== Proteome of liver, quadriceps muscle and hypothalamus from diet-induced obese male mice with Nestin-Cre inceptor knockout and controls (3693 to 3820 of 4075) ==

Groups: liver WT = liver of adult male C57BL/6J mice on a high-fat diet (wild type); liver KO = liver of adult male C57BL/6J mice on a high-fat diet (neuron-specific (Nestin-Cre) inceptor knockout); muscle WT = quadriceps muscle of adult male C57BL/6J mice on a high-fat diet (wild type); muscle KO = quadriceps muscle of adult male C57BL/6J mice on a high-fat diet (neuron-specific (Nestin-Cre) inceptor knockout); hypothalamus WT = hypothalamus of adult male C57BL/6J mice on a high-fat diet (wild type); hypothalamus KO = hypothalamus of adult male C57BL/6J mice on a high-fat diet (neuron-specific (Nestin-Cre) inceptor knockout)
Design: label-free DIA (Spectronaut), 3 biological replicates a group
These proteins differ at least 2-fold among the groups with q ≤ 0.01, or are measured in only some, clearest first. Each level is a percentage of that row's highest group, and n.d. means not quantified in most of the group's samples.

Abhd4 (Lyso)-N-acylphosphatidylethanolamine lipase; liver WT = 50, liver KO = 43, muscle WT = n.d., muscle KO = n.d., hypothalamus WT = 86, hypothalamus KO = 100
Fam169a Soluble lamin-associated protein of 75 kDa; liver WT = 34, liver KO = 40, muscle WT = n.d., muscle KO = n.d., hypothalamus WT = 85, hypothalamus KO = 100
Slco1a4 Solute carrier organic anion transporter family member 1A4; liver WT = 100, liver KO = 45, muscle WT = n.d., muscle KO = n.d., hypothalamus WT = n.d., hypothalamus KO = n.d.
Cpeb4 Cytoplasmic polyadenylation element-binding protein 4; liver WT = 48, liver KO = 44, muscle WT = 48, muscle KO = 47, hypothalamus WT = 100, hypothalamus KO = 97
Dnajc13 J domain-containing protein; liver WT = 88, liver KO = 100, muscle WT = 60, muscle KO = 48, hypothalamus WT = 79, hypothalamus KO = 77
Dnajc19 Mitochondrial import inner membrane translocase subunit TIM14; liver WT = 79, liver KO = 80, muscle WT = 88, muscle KO = 100, hypothalamus WT = 51, hypothalamus KO = 46
Psma6 Proteasome subunit alpha type-6; liver WT = 89, liver KO = 86, muscle WT = 50, muscle KO = 71, hypothalamus WT = 100, hypothalamus KO = 97
Cmtr1 Cap-specific mRNA (nucleoside-2'-O-)-methyltransferase 1; liver WT = 47, liver KO = 65, muscle WT = 53, muscle KO = 62, hypothalamus WT = 100, hypothalamus KO = 91
Vtn Vitronectin; liver WT = 67, liver KO = 45, muscle WT = n.d., muscle KO = n.d., hypothalamus WT = 100, hypothalamus KO = 68
Tmed9 Transmembrane emp24 domain-containing protein 9; liver WT = 100, liver KO = 85, muscle WT = 68, muscle KO = 65, hypothalamus WT = 65, hypothalamus KO = 50
Itm2b Integral membrane protein 2B; liver WT = 59, liver KO = 50, muscle WT = n.d., muscle KO = n.d., hypothalamus WT = 96, hypothalamus KO = 100
Thyn1 Thymocyte nuclear protein 1; liver WT = 97, liver KO = 91, muscle WT = 49, muscle KO = 66, hypothalamus WT = 99, hypothalamus KO = 100
Nap1l5 Nucleosome assembly protein 1-like 5; liver WT = n.d., liver KO = n.d., muscle WT = n.d., muscle KO = n.d., hypothalamus WT = 100, hypothalamus KO = 56
Fahd2a Oxaloacetate tautomerase Fahd2a, mitochondrial; liver WT = 53, liver KO = 49, muscle WT = 59, muscle KO = 80, hypothalamus WT = 100, hypothalamus KO = 93
Cyp2e1 Cytochrome P450 2E1; liver WT = 100, liver KO = 88, muscle WT = 33, muscle KO = n.d., hypothalamus WT = n.d., hypothalamus KO = n.d.
Ddx6 Probable ATP-dependent RNA helicase DDX6; liver WT = 54, liver KO = 50, muscle WT = 98, muscle KO = 100, hypothalamus WT = 66, hypothalamus KO = 69
Jsrp1 Junctional sarcoplasmic reticulum protein 1; liver WT = n.d., liver KO = n.d., muscle WT = 60, muscle KO = 100, hypothalamus WT = n.d., hypothalamus KO = n.d.
Rab18 Ras-related protein Rab-18; liver WT = 80, liver KO = 71, muscle WT = 49, muscle KO = 60, hypothalamus WT = 100, hypothalamus KO = 90
Cybc1 Cytochrome b-245 chaperone 1; liver WT = 88, liver KO = 93, muscle WT = 100, muscle KO = 98, hypothalamus WT = 48, hypothalamus KO = 53
Sdhb Succinate dehydrogenase [ubiquinone] iron-sulfur subunit, mitochondrial; liver WT = 56, liver KO = 46, muscle WT = 85, muscle KO = 100, hypothalamus WT = 52, hypothalamus KO = 48
Ppp2r2d Isoform of Q925E7, Serine/threonine-protein phosphatase 2A 55 kDa regulatory subunit B; liver WT = 62, liver KO = 51, muscle WT = 47, muscle KO = 52, hypothalamus WT = 95, hypothalamus KO = 100
Ago1 Protein argonaute-1; liver WT = 54, liver KO = 49, muscle WT = 73, muscle KO = 100, hypothalamus WT = 86, hypothalamus KO = 76
Etnk1 Ethanolamine kinase 1; liver WT = 48, liver KO = n.d., muscle WT = n.d., muscle KO = n.d., hypothalamus WT = 100, hypothalamus KO = 83
Nemf Ribosome quality control complex subunit NEMF; liver WT = 98, liver KO = 100, muscle WT = 54, muscle KO = 48, hypothalamus WT = 67, hypothalamus KO = 64
Usp7 Isoform of Q6A4J8, Ubiquitin carboxyl-terminal hydrolase 7; liver WT = 48, liver KO = 63, muscle WT = 99, muscle KO = 76, hypothalamus WT = 100, hypothalamus KO = 95
Rdh16 Retinol dehydrogenase 16; liver WT = 100, liver KO = 63, muscle WT = n.d., muscle KO = n.d., hypothalamus WT = 28, hypothalamus KO = n.d.
Samd4b Protein Smaug homolog 2; liver WT = 50, liver KO = 62, muscle WT = n.d., muscle KO = n.d., hypothalamus WT = 93, hypothalamus KO = 100
Fth1 Ferritin heavy chain; liver WT = 60, liver KO = 53, muscle WT = 60, muscle KO = 49, hypothalamus WT = 100, hypothalamus KO = 100
AW551984 Expressed sequence AW551984; liver WT = n.d., liver KO = n.d., muscle WT = n.d., muscle KO = 78, hypothalamus WT = 100, hypothalamus KO = 68
Cyp8b1 7-alpha-hydroxycholest-4-en-3-one 12-alpha-hydroxylase; liver WT = 100, liver KO = 58, muscle WT = n.d., muscle KO = n.d., hypothalamus WT = n.d., hypothalamus KO = n.d.
Smtnl2 Smoothelin-like protein 2; liver WT = n.d., liver KO = n.d., muscle WT = 100, muscle KO = 64, hypothalamus WT = n.d., hypothalamus KO = n.d.
Mstn Growth/differentiation factor 8; liver WT = n.d., liver KO = n.d., muscle WT = 100, muscle KO = 34, hypothalamus WT = n.d., hypothalamus KO = n.d.
Slc1a3 Excitatory amino acid transporter 1; liver WT = n.d., liver KO = n.d., muscle WT = n.d., muscle KO = n.d., hypothalamus WT = 100, hypothalamus KO = 76
Pfkfb1 6-phosphofructo-2-kinase/fructose-2,6-bisphosphatase 1; liver WT = 100, liver KO = 67, muscle WT = 89, muscle KO = 71, hypothalamus WT = n.d., hypothalamus KO = n.d.
Cyp2a22 Cyp2a22 protein; liver WT = 56, liver KO = 100, muscle WT = n.d., muscle KO = n.d., hypothalamus WT = n.d., hypothalamus KO = n.d.
Cideb Lipid transferase CIDEB; liver WT = 100, liver KO = 67, muscle WT = n.d., muscle KO = n.d., hypothalamus WT = n.d., hypothalamus KO = n.d.
Grid2 Glutamate receptor ionotropic, delta-2; liver WT = n.d., liver KO = n.d., muscle WT = n.d., muscle KO = 100, hypothalamus WT = 45, hypothalamus KO = 45
Ndrg4 Protein NDRG4; liver WT = n.d., liver KO = n.d., muscle WT = n.d., muscle KO = n.d., hypothalamus WT = 65, hypothalamus KO = 100
Cyp2c40 Cytochrome P450 2C40; liver WT = 100, liver KO = 63, muscle WT = n.d., muscle KO = n.d., hypothalamus WT = n.d., hypothalamus KO = n.d.
Soat2 Sterol O-acyltransferase 2; liver WT = 100, liver KO = 43, muscle WT = n.d., muscle KO = n.d., hypothalamus WT = n.d., hypothalamus KO = n.d.
Kynu Kynureninase; liver WT = 100, liver KO = 67, muscle WT = n.d., muscle KO = n.d., hypothalamus WT = n.d., hypothalamus KO = n.d.
Cyp1a2 Cytochrome P450 1A2; liver WT = 100, liver KO = 70, muscle WT = n.d., muscle KO = n.d., hypothalamus WT = n.d., hypothalamus KO = n.d.
Gm4951 IRG-type G domain-containing protein; liver WT = 100, liver KO = 70, muscle WT = n.d., muscle KO = n.d., hypothalamus WT = n.d., hypothalamus KO = n.d.
Cplx2 Complexin-2; liver WT = n.d., liver KO = n.d., muscle WT = n.d., muscle KO = n.d., hypothalamus WT = 100, hypothalamus KO = 76
Adamtsl5 ADAMTS-like 5; liver WT = n.d., liver KO = n.d., muscle WT = 100, muscle KO = 72, hypothalamus WT = n.d., hypothalamus KO = n.d.
Hsd17b2 Estradiol 17-beta-dehydrogenase 2; liver WT = 100, liver KO = 71, muscle WT = n.d., muscle KO = n.d., hypothalamus WT = n.d., hypothalamus KO = n.d.
Rdh16f1 Rdh16f1 readthrough, RDH16 family member 1; liver WT = 100, liver KO = 65, muscle WT = n.d., muscle KO = n.d., hypothalamus WT = n.d., hypothalamus KO = n.d.
Hapln4 Hyaluronan and proteoglycan link protein 4; liver WT = n.d., liver KO = n.d., muscle WT = n.d., muscle KO = n.d., hypothalamus WT = 100, hypothalamus KO = 77
Cldn3 Claudin-3; liver WT = 100, liver KO = 38, muscle WT = n.d., muscle KO = n.d., hypothalamus WT = n.d., hypothalamus KO = 40
Ugt1a9 UDP-glucuronosyltransferase 1A9; liver WT = 100, liver KO = 46, muscle WT = n.d., muscle KO = n.d., hypothalamus WT = 51, hypothalamus KO = 37
Pdzk1 Na(+)/H(+) exchange regulatory cofactor NHE-RF3; liver WT = 100, liver KO = 57, muscle WT = n.d., muscle KO = n.d., hypothalamus WT = n.d., hypothalamus KO = n.d.
Tlcd1 TLC domain-containing protein 1; liver WT = 77, liver KO = 49, muscle WT = n.d., muscle KO = n.d., hypothalamus WT = 100, hypothalamus KO = 90
A1cf APOBEC1 complementation factor; liver WT = 100, liver KO = 76, muscle WT = n.d., muscle KO = n.d., hypothalamus WT = n.d., hypothalamus KO = n.d.
Cyp2b9 Cytochrome P450 2B9; liver WT = 100, liver KO = 43, muscle WT = n.d., muscle KO = n.d., hypothalamus WT = n.d., hypothalamus KO = n.d.
Pde3b cGMP-inhibited 3',5'-cyclic phosphodiesterase 3B; liver WT = 62, liver KO = 100, muscle WT = n.d., muscle KO = n.d., hypothalamus WT = n.d., hypothalamus KO = n.d.
Tymp Thymidine phosphorylase; liver WT = 45, liver KO = 100, muscle WT = n.d., muscle KO = n.d., hypothalamus WT = n.d., hypothalamus KO = n.d.
Cyp2d9 Cytochrome P450 2D9; liver WT = 100, liver KO = 49, muscle WT = n.d., muscle KO = n.d., hypothalamus WT = n.d., hypothalamus KO = n.d.
Lsamp Limbic system-associated membrane protein; liver WT = n.d., liver KO = n.d., muscle WT = n.d., muscle KO = n.d., hypothalamus WT = 100, hypothalamus KO = 85
Xirp1 Isoform of O70373, Xin actin-binding repeat-containing protein 1; liver WT = n.d., liver KO = n.d., muscle WT = 100, muscle KO = 40, hypothalamus WT = n.d., hypothalamus KO = n.d.
B630019K06Rik RIKEN cDNA B630019K06 gene; liver WT = n.d., liver KO = n.d., muscle WT = n.d., muscle KO = n.d., hypothalamus WT = 100, hypothalamus KO = 77
Slc27a5 Long-chain fatty acid transport protein 5; liver WT = 71, liver KO = 100, muscle WT = 46, muscle KO = n.d., hypothalamus WT = 70, hypothalamus KO = 38
Wdr54 WD repeat-containing protein 54; liver WT = n.d., liver KO = n.d., muscle WT = n.d., muscle KO = n.d., hypothalamus WT = 100, hypothalamus KO = 79
Cpt1c Palmitoyl thioesterase CPT1C; liver WT = n.d., liver KO = n.d., muscle WT = 100, muscle KO = n.d., hypothalamus WT = 64, hypothalamus KO = 58
Nat8f2 N-acetyltransferase family 8 member 2; liver WT = 100, liver KO = 64, muscle WT = n.d., muscle KO = n.d., hypothalamus WT = n.d., hypothalamus KO = n.d.
Agmat Guanidino acid hydrolase, mitochondrial; liver WT = 100, liver KO = 64, muscle WT = n.d., muscle KO = n.d., hypothalamus WT = n.d., hypothalamus KO = n.d.
Cryzl2 Quinone oxidoreductase-like protein 2; liver WT = 100, liver KO = 83, muscle WT = n.d., muscle KO = n.d., hypothalamus WT = 56, hypothalamus KO = 56
Cpa3 Mast cell carboxypeptidase A; liver WT = n.d., liver KO = n.d., muscle WT = 100, muscle KO = 68, hypothalamus WT = n.d., hypothalamus KO = n.d.
Smtnl1 Smoothelin-like protein 1; liver WT = n.d., liver KO = n.d., muscle WT = 100, muscle KO = 48, hypothalamus WT = n.d., hypothalamus KO = n.d.
Cyp2c23 Cytochrome P450 2C44; liver WT = 100, liver KO = 63, muscle WT = n.d., muscle KO = n.d., hypothalamus WT = n.d., hypothalamus KO = n.d.
Abcc6 ATP-binding cassette sub-family C member 6; liver WT = 100, liver KO = 80, muscle WT = n.d., muscle KO = n.d., hypothalamus WT = n.d., hypothalamus KO = n.d.
Gstm3 Glutathione S-transferase Mu 3; liver WT = 64, liver KO = 100, muscle WT = n.d., muscle KO = n.d., hypothalamus WT = n.d., hypothalamus KO = n.d.
Fndc3a Fibronectin type-III domain-containing protein 3A; liver WT = 100, liver KO = 82, muscle WT = n.d., muscle KO = n.d., hypothalamus WT = 53, hypothalamus KO = 41
Ces1e Carboxylesterase 1E; liver WT = 100, liver KO = 82, muscle WT = n.d., muscle KO = n.d., hypothalamus WT = 77, hypothalamus KO = n.d.
Klhl40 Kelch-like protein 40; liver WT = n.d., liver KO = n.d., muscle WT = 66, muscle KO = 100, hypothalamus WT = n.d., hypothalamus KO = n.d.
Cyp3a13 Cytochrome P450 3A13; liver WT = 100, liver KO = 63, muscle WT = n.d., muscle KO = n.d., hypothalamus WT = n.d., hypothalamus KO = n.d.
Acox2 Peroxisomal acyl-coenzyme A oxidase 2; liver WT = 100, liver KO = 75, muscle WT = n.d., muscle KO = n.d., hypothalamus WT = n.d., hypothalamus KO = n.d.
Rgs17 Isoform of Q9QZB0, Regulator of G-protein-signaling 17; liver WT = n.d., liver KO = n.d., muscle WT = n.d., muscle KO = n.d., hypothalamus WT = 100, hypothalamus KO = 82
Hpgd 15-hydroxyprostaglandin dehydrogenase [NAD(+)]; liver WT = 48, liver KO = 100, muscle WT = n.d., muscle KO = n.d., hypothalamus WT = n.d., hypothalamus KO = n.d.
Fbp2 Fructose-1,6-bisphosphatase isozyme 2; liver WT = n.d., liver KO = n.d., muscle WT = 62, muscle KO = 100, hypothalamus WT = n.d., hypothalamus KO = n.d.
Cyp39a1 24-hydroxycholesterol 7-alpha-hydroxylase; liver WT = 100, liver KO = 65, muscle WT = n.d., muscle KO = n.d., hypothalamus WT = n.d., hypothalamus KO = n.d.
Slc12a5 Solute carrier family 12 member 5; liver WT = n.d., liver KO = n.d., muscle WT = n.d., muscle KO = n.d., hypothalamus WT = 86, hypothalamus KO = 100
Ugt1a6b UDP-glucuronosyltransferase; liver WT = 100, liver KO = 77, muscle WT = n.d., muscle KO = n.d., hypothalamus WT = n.d., hypothalamus KO = n.d.
Negr1 Neuronal growth regulator 1; liver WT = n.d., liver KO = n.d., muscle WT = n.d., muscle KO = n.d., hypothalamus WT = 100, hypothalamus KO = 84
Cyp2c67 Cytochrome P450, family 2, subfamily c, polypeptide 67; liver WT = 100, liver KO = 47, muscle WT = n.d., muscle KO = n.d., hypothalamus WT = n.d., hypothalamus KO = n.d.
Clvs1 Clavesin-1; liver WT = n.d., liver KO = n.d., muscle WT = n.d., muscle KO = n.d., hypothalamus WT = 100, hypothalamus KO = 62
Sbk2 Serine/threonine-protein kinase SBK2; liver WT = n.d., liver KO = n.d., muscle WT = 100, muscle KO = 82, hypothalamus WT = n.d., hypothalamus KO = n.d.
Slc2a2 Solute carrier family 2, facilitated glucose transporter member 2; liver WT = 100, liver KO = 46, muscle WT = n.d., muscle KO = n.d., hypothalamus WT = n.d., hypothalamus KO = n.d.
Slc25a45 Solute carrier family 25 member 45; liver WT = 100, liver KO = 80, muscle WT = n.d., muscle KO = n.d., hypothalamus WT = n.d., hypothalamus KO = n.d.
Hsd3b7 3 beta-hydroxysteroid dehydrogenase type 7; liver WT = 100, liver KO = 60, muscle WT = n.d., muscle KO = n.d., hypothalamus WT = n.d., hypothalamus KO = n.d.
Anln Anillin; liver WT = n.d., liver KO = n.d., muscle WT = n.d., muscle KO = n.d., hypothalamus WT = 75, hypothalamus KO = 100
Numbl Numb-like protein; liver WT = n.d., liver KO = n.d., muscle WT = n.d., muscle KO = n.d., hypothalamus WT = 100, hypothalamus KO = 88
Ferry3 FERRY endosomal RAB5 effector complex subunit 3; liver WT = 75, liver KO = 100, muscle WT = n.d., muscle KO = n.d., hypothalamus WT = 49, hypothalamus KO = 62
Ggcx Vitamin K-dependent gamma-carboxylase; liver WT = 100, liver KO = 82, muscle WT = n.d., muscle KO = n.d., hypothalamus WT = n.d., hypothalamus KO = n.d.
Gfra2 GDNF family receptor alpha-2; liver WT = n.d., liver KO = n.d., muscle WT = n.d., muscle KO = n.d., hypothalamus WT = 88, hypothalamus KO = 100
Sv2a Synaptic vesicle glycoprotein 2A; liver WT = n.d., liver KO = n.d., muscle WT = n.d., muscle KO = n.d., hypothalamus WT = 100, hypothalamus KO = 91
Cartpt Cocaine- and amphetamine-regulated transcript protein; liver WT = n.d., liver KO = n.d., muscle WT = n.d., muscle KO = n.d., hypothalamus WT = 100, hypothalamus KO = 66
Hapln1 Hyaluronan and proteoglycan link protein 1; liver WT = n.d., liver KO = n.d., muscle WT = n.d., muscle KO = n.d., hypothalamus WT = 85, hypothalamus KO = 100
Praf2 PRA1 family protein 2; liver WT = n.d., liver KO = n.d., muscle WT = n.d., muscle KO = n.d., hypothalamus WT = 100, hypothalamus KO = 89
Hapln2 Hyaluronan and proteoglycan link protein 2; liver WT = n.d., liver KO = n.d., muscle WT = n.d., muscle KO = n.d., hypothalamus WT = 66, hypothalamus KO = 100
Slc6a1 Sodium- and chloride-dependent GABA transporter 1; liver WT = n.d., liver KO = n.d., muscle WT = n.d., muscle KO = n.d., hypothalamus WT = 100, hypothalamus KO = 89
Agpat4 1-acyl-sn-glycerol-3-phosphate acyltransferase delta; liver WT = 54, liver KO = 100, muscle WT = n.d., muscle KO = n.d., hypothalamus WT = 47, hypothalamus KO = 47
Bcas1 Breast carcinoma-amplified sequence 1 homolog; liver WT = n.d., liver KO = n.d., muscle WT = n.d., muscle KO = n.d., hypothalamus WT = 64, hypothalamus KO = 100
Cyp3a25 Cytochrome P450 3A25; liver WT = 73, liver KO = 100, muscle WT = n.d., muscle KO = n.d., hypothalamus WT = n.d., hypothalamus KO = n.d.
Neurl2 Neuralized-like protein 2; liver WT = n.d., liver KO = n.d., muscle WT = 53, muscle KO = 100, hypothalamus WT = n.d., hypothalamus KO = n.d.
Baat Bile acid-CoA:amino acid N-acyltransferase; liver WT = 78, liver KO = 100, muscle WT = n.d., muscle KO = n.d., hypothalamus WT = n.d., hypothalamus KO = n.d.
Slc39a12 Zinc transporter ZIP12; liver WT = n.d., liver KO = n.d., muscle WT = n.d., muscle KO = n.d., hypothalamus WT = 90, hypothalamus KO = 100
Slc6a11 Sodium- and chloride-dependent GABA transporter 3; liver WT = n.d., liver KO = n.d., muscle WT = n.d., muscle KO = n.d., hypothalamus WT = 100, hypothalamus KO = 85
Sh3bgr SH3 domain-binding glutamic acid-rich protein; liver WT = n.d., liver KO = n.d., muscle WT = 100, muscle KO = 86, hypothalamus WT = n.d., hypothalamus KO = n.d.
Prkar1b cAMP-dependent protein kinase type I-beta regulatory subunit; liver WT = n.d., liver KO = n.d., muscle WT = n.d., muscle KO = n.d., hypothalamus WT = 86, hypothalamus KO = 100
Mylk2 Myosin light chain kinase 2, skeletal/cardiac muscle; liver WT = n.d., liver KO = n.d., muscle WT = 100, muscle KO = 83, hypothalamus WT = n.d., hypothalamus KO = n.d.
Nfasc Isoform of Q810U3, Neurofascin; liver WT = n.d., liver KO = n.d., muscle WT = n.d., muscle KO = n.d., hypothalamus WT = 89, hypothalamus KO = 100
Ppp1r1b Protein phosphatase 1 regulatory subunit 1B; liver WT = n.d., liver KO = n.d., muscle WT = n.d., muscle KO = n.d., hypothalamus WT = 79, hypothalamus KO = 100
Snap25 Synaptosomal-associated protein 25; liver WT = n.d., liver KO = n.d., muscle WT = n.d., muscle KO = n.d., hypothalamus WT = 87, hypothalamus KO = 100
Nags N-acetylglutamate synthase, mitochondrial; liver WT = 60, liver KO = 100, muscle WT = n.d., muscle KO = n.d., hypothalamus WT = n.d., hypothalamus KO = n.d.
Nnmt Nicotinamide N-methyltransferase; liver WT = 100, liver KO = 56, muscle WT = n.d., muscle KO = n.d., hypothalamus WT = n.d., hypothalamus KO = n.d.
Ngb Neuroglobin; liver WT = n.d., liver KO = n.d., muscle WT = n.d., muscle KO = n.d., hypothalamus WT = 100, hypothalamus KO = 72
Angptl7 Angiopoietin-related protein 7; liver WT = n.d., liver KO = n.d., muscle WT = 61, muscle KO = 100, hypothalamus WT = n.d., hypothalamus KO = n.d.
Mpz Myelin protein P0; liver WT = n.d., liver KO = n.d., muscle WT = 100, muscle KO = 80, hypothalamus WT = n.d., hypothalamus KO = n.d.
Kctd16 BTB/POZ domain-containing protein KCTD16; liver WT = n.d., liver KO = n.d., muscle WT = 100, muscle KO = n.d., hypothalamus WT = 66, hypothalamus KO = 63
Nrxn3 Neurexin-3; liver WT = n.d., liver KO = n.d., muscle WT = n.d., muscle KO = n.d., hypothalamus WT = 91, hypothalamus KO = 100
Slc38a4 Sodium-coupled neutral amino acid transporter 4; liver WT = 95, liver KO = 100, muscle WT = 70, muscle KO = n.d., hypothalamus WT = n.d., hypothalamus KO = n.d.
Acot12 Acetyl-coenzyme A thioesterase; liver WT = 100, liver KO = 79, muscle WT = n.d., muscle KO = n.d., hypothalamus WT = n.d., hypothalamus KO = n.d.
Sncb Beta-synuclein; liver WT = n.d., liver KO = n.d., muscle WT = n.d., muscle KO = n.d., hypothalamus WT = 67, hypothalamus KO = 100
Slc67a1 Solute carrier family 22 member 18; liver WT = 100, liver KO = 68, muscle WT = n.d., muscle KO = n.d., hypothalamus WT = n.d., hypothalamus KO = n.d.
Baiap3 BAI1-associated protein 3; liver WT = n.d., liver KO = n.d., muscle WT = n.d., muscle KO = n.d., hypothalamus WT = 91, hypothalamus KO = 100
Mup20 Major urinary protein 20; liver WT = 56, liver KO = 100, muscle WT = n.d., muscle KO = n.d., hypothalamus WT = n.d., hypothalamus KO = n.d.
Mtarc1 Mitochondrial amidoxime-reducing component 1; liver WT = 100, liver KO = 63, muscle WT = n.d., muscle KO = n.d., hypothalamus WT = n.d., hypothalamus KO = n.d.
Vgf Neurosecretory protein VGF; liver WT = n.d., liver KO = n.d., muscle WT = n.d., muscle KO = n.d., hypothalamus WT = 100, hypothalamus KO = 81